**Proteome of human EGI-1 cholangiocarcinoma cells after 3 h of cisplatin, Aurkine 16 or Aurkine 18**

EGI-1 is a cell line from extrahepatic cholangiocarcinoma, a bile duct cancer usually treated first with cisplatin-based chemotherapy. Aurkines 16 and 18 are new platinum complexes whose ligands carry reactive electrophilic groups. They were designed to cause double-strand DNA breaks, whereas cisplatin mainly forms DNA crosslinks that repair pathways can handle. The cells were exposed for 3 h to cisplatin, to either Aurkine, or to the dimethylformamide solvent as a control.

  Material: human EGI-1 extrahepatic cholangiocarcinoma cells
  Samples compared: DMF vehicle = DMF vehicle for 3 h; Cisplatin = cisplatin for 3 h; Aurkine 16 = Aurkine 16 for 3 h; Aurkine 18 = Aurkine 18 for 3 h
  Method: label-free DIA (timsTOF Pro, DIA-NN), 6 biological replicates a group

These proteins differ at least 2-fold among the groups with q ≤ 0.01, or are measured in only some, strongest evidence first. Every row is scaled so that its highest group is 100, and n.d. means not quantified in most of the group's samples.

  Heme oxygenase 1 (HMOX1) [P09601]	DMF vehicle = 32, Cisplatin = 25, Aurkine 16 = 70, Aurkine 18 = 100
  G1/S-specific cyclin-D1 (CCND1) [P24385]	DMF vehicle = 59, Cisplatin = 48, Aurkine 16 = 60, Aurkine 18 = 100
  3-hydroxy-3-methylglutaryl-coenzyme A reductase (HMGCR) [P04035]	DMF vehicle = 57, Cisplatin = 41, Aurkine 16 = 54, Aurkine 18 = 100
  Induced myeloid leukemia cell differentiation protein Mcl-1 (MCL1) [Q07820]	DMF vehicle = 41, Cisplatin = 42, Aurkine 16 = 67, Aurkine 18 = 100
  Short transient receptor potential channel 4-associated protein (TRPC4AP) [Q8TEL6]	DMF vehicle = 43, Cisplatin = 46, Aurkine 16 = 71, Aurkine 18 = 100

Very few proteins differ among the treatments at this early time. Heme oxygenase 1, an enzyme induced by oxidative stress, is highest with Aurkine 18 and also raised with Aurkine 16 but not with cisplatin. The short-lived proteins MCL1 and cyclin D1 are likewise highest with Aurkine 18.